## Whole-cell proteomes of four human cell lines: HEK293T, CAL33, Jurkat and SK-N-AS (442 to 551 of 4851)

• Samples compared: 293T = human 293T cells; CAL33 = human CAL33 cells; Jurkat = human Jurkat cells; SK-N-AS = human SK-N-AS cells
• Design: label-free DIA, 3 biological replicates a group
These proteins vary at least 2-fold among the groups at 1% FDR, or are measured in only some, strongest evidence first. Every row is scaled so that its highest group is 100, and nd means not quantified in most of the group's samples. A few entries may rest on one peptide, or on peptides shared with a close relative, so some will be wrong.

• GBA1 (Lysosomal acid glucosylceramidase) [P04062]: 293T = 52, CAL33 = 69, Jurkat = 15, SK-N-AS = 100
• TBC1D4 (TBC1 domain family member 4) [O60343]: 293T = 100, CAL33 = 14, Jurkat = 32, SK-N-AS = 44
• ASL (Argininosuccinate lyase) [P04424]: 293T = 17, CAL33 = 77, Jurkat = 27, SK-N-AS = 100
• PLXNA2 (Plexin-A2) [O75051]: 293T = 12, CAL33 = 31, Jurkat = 10, SK-N-AS = 100
• ARHGEF16 (Rho guanine nucleotide exchange factor 16) [Q5VV41]: 293T = 5, CAL33 = 100, Jurkat = 3, SK-N-AS = nd
• TST (Thiosulfate sulfurtransferase) [Q16762]: 293T = 96, CAL33 = 100, Jurkat = 14, SK-N-AS = 33
• SRC (Proto-oncogene tyrosine-protein kinase Src) [P12931]: 293T = 16, CAL33 = 100, Jurkat = 13, SK-N-AS = 35
• BLVRB (Flavin reductase (NADPH)) [P30043]: 293T = 23, CAL33 = 100, Jurkat = 17, SK-N-AS = 26
• MACROH2A2 (Core histone macro-H2A.2) [Q9P0M6]: 293T = 100, CAL33 = 24, Jurkat = 9, SK-N-AS = 45
• LIMD2 (LIM domain-containing protein 2) [Q9BT23]: 293T = 45, CAL33 = 8, Jurkat = 84, SK-N-AS = 100
• NCEH1 (Neutral cholesterol ester hydrolase 1) [Q6PIU2]: 293T = 15, CAL33 = 100, Jurkat = 16, SK-N-AS = 17
• COQ8A (Atypical kinase COQ8A, mitochondrial) [Q8NI60]: 293T = 100, CAL33 = 11, Jurkat = 28, SK-N-AS = 21
• NEO1 (Neogenin) [Q92859]: 293T = 58, CAL33 = 7, Jurkat = 51, SK-N-AS = 100
• BAIAP2L1 (BAR/IMD domain-containing adapter protein 2-like 1) [Q9UHR4]: 293T = 38, CAL33 = 100, Jurkat = 17, SK-N-AS = 8
• SHC1 (SHC-transforming protein 1) [P29353]: 293T = 14, CAL33 = 50, Jurkat = 20, SK-N-AS = 100
• DNAJC5 (DnaJ homolog subfamily C member 5) [Q9H3Z4]: 293T = 27, CAL33 = 100, Jurkat = 32, SK-N-AS = 10
• XRN1 (5'-3' exoribonuclease 1) [Q8IZH2]: 293T = 54, CAL33 = 100, Jurkat = 49, SK-N-AS = 13
• METAP2 (Methionine aminopeptidase 2) [P50579]: 293T = 99, CAL33 = 100, Jurkat = 18, SK-N-AS = 69
• ATG9A (Autophagy-related protein 9A) [Q7Z3C6]: 293T = 99, CAL33 = 100, Jurkat = 11, SK-N-AS = 60
• LSR (Lipolysis-stimulated lipoprotein receptor) [Q86X29]: 293T = 27, CAL33 = 100, Jurkat = 2, SK-N-AS = 3
• RCC1L (RCC1-like G exchanging factor-like protein) [Q96I51]: 293T = 100, CAL33 = 88, Jurkat = 7, SK-N-AS = 79
• AFDN (Afadin) [P55196]: 293T = 90, CAL33 = 100, Jurkat = 15, SK-N-AS = 59
• RGPD5 (RANBP2-like and GRIP domain-containing protein 5/6) [Q99666]: 293T = 100, CAL33 = 76, Jurkat = 9, SK-N-AS = 20
• ACTN1 (Alpha-actinin-1) [P12814]: 293T = 19, CAL33 = 100, Jurkat = 18, SK-N-AS = 49
• CCNYL1 (Cyclin-Y-like protein 1) [Q8N7R7]: 293T = 24, CAL33 = 100, Jurkat = 11, SK-N-AS = 28
• HMOX1 (Heme oxygenase 1) [P09601]: 293T = 100, CAL33 = 13, Jurkat = 9, SK-N-AS = 34
• BCOR (BCL-6 corepressor) [Q6W2J9]: 293T = 100, CAL33 = 11, Jurkat = 35, SK-N-AS = 14
• DNMT3A (DNA (cytosine-5)-methyltransferase 3A) [Q9Y6K1]: 293T = 36, CAL33 = 9, Jurkat = 100, SK-N-AS = 29
• DOCK5 (Dedicator of cytokinesis protein 5) [Q9H7D0]: 293T = 17, CAL33 = 53, Jurkat = 13, SK-N-AS = 100
• FAIM (Fas apoptotic inhibitory molecule 1) [Q9NVQ4]: 293T = 100, CAL33 = 24, Jurkat = 16, SK-N-AS = 11
• ZNF185 (Zinc finger protein 185) [O15231]: 293T = 9, CAL33 = 100, Jurkat = 3, SK-N-AS = 17
• ABLIM1 (Actin-binding LIM protein 1) [O14639]: 293T = 30, CAL33 = 100, Jurkat = 23, SK-N-AS = 17
• MPI (Mannose-6-phosphate isomerase) [P34949]: 293T = 100, CAL33 = 17, Jurkat = 26, SK-N-AS = 34
• PPFIBP1 (Liprin-beta-1) [Q86W92]: 293T = 21, CAL33 = 74, Jurkat = 17, SK-N-AS = 100
• BST2 (Bone marrow stromal antigen 2) [Q10589]: 293T = 1, CAL33 = 100, Jurkat = 70, SK-N-AS = 7
• CRAT (Carnitine O-acetyltransferase) [P43155]: 293T = 34, CAL33 = 100, Jurkat = 6, SK-N-AS = 78
• SYNE2 (Nesprin-2) [Q8WXH0]: 293T = 20, CAL33 = 100, Jurkat = 51, SK-N-AS = 18
• DCBLD2 (Discoidin, CUB and LCCL domain-containing protein 2) [Q96PD2]: 293T = 14, CAL33 = 100, Jurkat = 5, SK-N-AS = 77
• RCN1 (Reticulocalbin-1) [Q15293]: 293T = 68, CAL33 = 53, Jurkat = 18, SK-N-AS = 100
• SEPTIN9 (Septin-9) [Q9UHD8]: 293T = 20, CAL33 = 51, Jurkat = 69, SK-N-AS = 100
• REEP5 (Receptor expression-enhancing protein 5) [Q00765]: 293T = 49, CAL33 = 100, Jurkat = 14, SK-N-AS = 66
• CNN2 (Calponin-2) [Q99439]: 293T = 19, CAL33 = 100, Jurkat = 85, SK-N-AS = 18
• DCTD (Deoxycytidylate deaminase) [P32321]: 293T = 14, CAL33 = 15, Jurkat = 22, SK-N-AS = 100
• MLLT11 (Protein AF1q) [Q13015]: 293T = 36, CAL33 = 8, Jurkat = 100, SK-N-AS = 55
• MBLAC2 (Acyl-coenzyme A thioesterase MBLAC2) [Q68D91]: 293T = 42, CAL33 = 9, Jurkat = 100, SK-N-AS = 66
• TRAPPC6A (Trafficking protein particle complex subunit 6A) [O75865]: 293T = 32, CAL33 = 21, Jurkat = 100, SK-N-AS = 10
• APOL2 (Apolipoprotein L2) [J3KQL8]: 293T = 21, CAL33 = 100, Jurkat = 43, SK-N-AS = 13
• ITM2B (Integral membrane protein 2B) [Q9Y287]: 293T = 14, CAL33 = 100, Jurkat = 22, SK-N-AS = 28
• TBC1D5 (TBC1 domain family member 5) [Q92609]: 293T = 17, CAL33 = 25, Jurkat = 100, SK-N-AS = 32
• NLRP13 (NACHT, LRR and PYD domains-containing protein 13) [Q86W25]: 293T = 27, CAL33 = 10, Jurkat = 100, SK-N-AS = 76
• IFI35 (Interferon-induced 35 kDa protein) [P80217]: 293T = 8, CAL33 = 66, Jurkat = 52, SK-N-AS = 100
• RMND5B (E3 ubiquitin-protein transferase RMND5B) [Q96G75]: 293T = 35, CAL33 = 94, Jurkat = 6, SK-N-AS = 100
• PEA15 (Astrocytic phosphoprotein PEA-15) [Q15121]: 293T = 28, CAL33 = 49, Jurkat = 16, SK-N-AS = 100
• HDAC4 (Histone deacetylase 4) [P56524]: 293T = 14, CAL33 = 20, Jurkat = 100, SK-N-AS = 36
• CD59 (CD59 glycoprotein) [P13987]: 293T = 17, CAL33 = 74, Jurkat = 24, SK-N-AS = 100
• CDK4 (Cyclin-dependent kinase 4) [P11802]: 293T = 100, CAL33 = 17, Jurkat = 14, SK-N-AS = 45
• PRXL2A (Peroxiredoxin-like 2A) [Q9BRX8]: 293T = 16, CAL33 = 100, Jurkat = 16, SK-N-AS = 49
• CDCA7 (Cell division cycle-associated protein 7) [Q9BWT1]: 293T = 22, CAL33 = 23, Jurkat = 100, SK-N-AS = 4
• WDR1 (WD repeat-containing protein 1) [O75083]: 293T = 18, CAL33 = 56, Jurkat = 100, SK-N-AS = 38
• TYMP (Thymidine phosphorylase) [P19971]: 293T = 2, CAL33 = 100, Jurkat = 16, SK-N-AS = 13
• RNF10 (E3 ubiquitin-protein ligase RNF10) [Q8N5U6]: 293T = 81, CAL33 = 91, Jurkat = 100, SK-N-AS = 12
• RNASEH2C (Ribonuclease H2 subunit C) [Q8TDP1]: 293T = 29, CAL33 = 17, Jurkat = 100, SK-N-AS = 18
• PLSCR1 (Phospholipid scramblase 1) [O15162]: 293T = 41, CAL33 = 100, Jurkat = 31, SK-N-AS = 2
• SH3KBP1 (SH3 domain-containing kinase-binding protein 1) [Q96B97]: 293T = 13, CAL33 = 68, Jurkat = 93, SK-N-AS = 100
• TPM4 (Tropomyosin alpha-4 chain) [P67936]: 293T = 18, CAL33 = 94, Jurkat = 61, SK-N-AS = 100
• LRRC41 (Leucine-rich repeat-containing protein 41) [Q15345]: 293T = 48, CAL33 = 100, Jurkat = 13, SK-N-AS = 61
• PEPD (Xaa-Pro dipeptidase) [P12955]: 293T = 46, CAL33 = 22, Jurkat = 17, SK-N-AS = 100
• CRYL1 (Lambda-crystallin homolog) [Q9Y2S2]: 293T = 19, CAL33 = 24, Jurkat = 100, SK-N-AS = 10
• FADS3 (Fatty acid desaturase 3) [Q9Y5Q0]: 293T = 11, CAL33 = 100, Jurkat = 20, SK-N-AS = 56
• HDDC2 (5'-deoxynucleotidase HDDC2) [Q7Z4H3]: 293T = 100, CAL33 = 27, Jurkat = 46, SK-N-AS = 16
• STAT6 (Signal transducer and activator of transcription 6) [P42226]: 293T = 13, CAL33 = 100, Jurkat = 68, SK-N-AS = 33
• TSPYL5 (Testis-specific Y-encoded-like protein 5) [Q86VY4]: 293T = 3, CAL33 = nd, Jurkat = 90, SK-N-AS = 100
• MAGEA9 (Melanoma-associated antigen 9) [P43362]: 293T = 3, CAL33 = nd, Jurkat = 15, SK-N-AS = 100
• TCF12 (Transcription factor 12) [Q99081]: 293T = 18, CAL33 = 19, Jurkat = 100, SK-N-AS = 54
• PCYT1A (Choline-phosphate cytidylyltransferase A) [P49585]: 293T = 21, CAL33 = 100, Jurkat = 18, SK-N-AS = 34
• SQOR (Sulfide:quinone oxidoreductase, mitochondrial) [Q9Y6N5]: 293T = 6, CAL33 = 100, Jurkat = 28, SK-N-AS = 7
• CEBPB (CCAAT/enhancer-binding protein beta) [P17676]: 293T = 12, CAL33 = 100, Jurkat = 18, SK-N-AS = 8
• CARMIL1 (F-actin-uncapping protein LRRC16A) [Q5VZK9]: 293T = 28, CAL33 = 100, Jurkat = 9, SK-N-AS = 20
• PPP1R18 (Phostensin) [Q6NYC8]: 293T = 12, CAL33 = 75, Jurkat = 37, SK-N-AS = 100
• PRKCH (Protein kinase C eta type) [P24723]: 293T = 19, CAL33 = 12, Jurkat = 100, SK-N-AS = 25
• SH3BP5L (SH3 domain-binding protein 5-like) [Q7L8J4]: 293T = 11, CAL33 = 30, Jurkat = 15, SK-N-AS = 100
• RCSD1 (CapZ-interacting protein) [Q6JBY9]: 293T = 5, CAL33 = 7, Jurkat = 100, SK-N-AS = 5
• SRGAP1 (SLIT-ROBO Rho GTPase-activating protein 1) [Q7Z6B7]: 293T = 13, CAL33 = 100, Jurkat = 8, SK-N-AS = 28
• GNAQ (Guanine nucleotide-binding protein G(q) subunit alpha) [P50148]: 293T = 17, CAL33 = 37, Jurkat = 100, SK-N-AS = 18
• RAB9B (Ras-related protein Rab-9B) [Q9NP90]: 293T = 60, CAL33 = nd, Jurkat = 100, SK-N-AS = 6
• MICALL2 (MICAL-like protein 2) [Q8IY33]: 293T = nd, CAL33 = 100, Jurkat = 2, SK-N-AS = 32
• SLFN5 (Schlafen family member 5) [Q08AF3]: 293T = 5, CAL33 = 100, Jurkat = 47, SK-N-AS = 25
• F11R (Junctional adhesion molecule A) [Q9Y624]: 293T = 14, CAL33 = 100, Jurkat = 5, SK-N-AS = 5
• SGK3 (Serine/threonine-protein kinase Sgk3) [Q96BR1]: 293T = 100, CAL33 = 72, Jurkat = 52, SK-N-AS = 7
• DHRS3 (Short-chain dehydrogenase/reductase 3) [O75911]: 293T = 7, CAL33 = 100, Jurkat = 1, SK-N-AS = 12
• STXBP1 (Syntaxin-binding protein 1) [P61764]: 293T = 41, CAL33 = 15, Jurkat = 100, SK-N-AS = 49
• ITPRID2 (Protein ITPRID2) [P28290]: 293T = 28, CAL33 = 100, Jurkat = 17, SK-N-AS = 78
• GLG1 (Golgi apparatus protein 1) [Q92896]: 293T = 37, CAL33 = 19, Jurkat = 67, SK-N-AS = 100
• SLC49A4 (Solute carrier family 49 member 4) [Q96SL1]: 293T = 14, CAL33 = 100, Jurkat = 16, SK-N-AS = 38
• FNDC3A (Fibronectin type-III domain-containing protein 3A) [Q9Y2H6]: 293T = 47, CAL33 = 54, Jurkat = 16, SK-N-AS = 100
• PDLIM5 (PDZ and LIM domain protein 5) [Q96HC4]: 293T = 34, CAL33 = 100, Jurkat = 16, SK-N-AS = 82
• SPN (Leukosialin) [P16150]: 293T = nd, CAL33 = 4, Jurkat = 100, SK-N-AS = nd
• AK3 (GTP:AMP phosphotransferase AK3, mitochondrial) [Q9UIJ7]: 293T = 15, CAL33 = 100, Jurkat = 38, SK-N-AS = 19
• ALDH3A2 (Aldehyde dehydrogenase family 3 member A2) [P51648]: 293T = 32, CAL33 = 100, Jurkat = 11, SK-N-AS = 18
• NHERF1 (Na(+)/H(+) exchange regulatory cofactor NHE-RF1) [O14745]: 293T = 39, CAL33 = 100, Jurkat = 87, SK-N-AS = 20
• TRNT1 (CCA tRNA nucleotidyltransferase 1, mitochondrial) [Q96Q11]: 293T = 22, CAL33 = 17, Jurkat = 100, SK-N-AS = 34
• TNFAIP8 (Tumor necrosis factor alpha-induced protein 8) [O95379]: 293T = 11, CAL33 = 28, Jurkat = 100, SK-N-AS = 13
• ARHGAP21 (Rho GTPase-activating protein 21) [Q5T5U3]: 293T = 65, CAL33 = 100, Jurkat = 10, SK-N-AS = 72
• PPP3CA (Protein phosphatase 3 catalytic subunit alpha) [Q08209]: 293T = 38, CAL33 = 43, Jurkat = 13, SK-N-AS = 100
• RHBDF2 (Inactive rhomboid protein 2) [Q6PJF5]: 293T = 23, CAL33 = 44, Jurkat = 5, SK-N-AS = 100
• P3H1 (Prolyl 3-hydroxylase 1) [Q32P28]: 293T = 53, CAL33 = 21, Jurkat = 24, SK-N-AS = 100
• UBE2H (Ubiquitin-conjugating enzyme E2 H) [P62256]: 293T = 24, CAL33 = 100, Jurkat = 18, SK-N-AS = 63
• MAPRE2 (Microtubule-associated protein RP/EB family member 2) [Q15555]: 293T = 94, CAL33 = 16, Jurkat = 100, SK-N-AS = 84
• RPIA (Ribose-5-phosphate isomerase) [P49247]: 293T = 29, CAL33 = 18, Jurkat = 100, SK-N-AS = 28
• PKP1 (Plakophilin-1) [Q13835]: 293T = 11, CAL33 = 100, Jurkat = 10, SK-N-AS = 8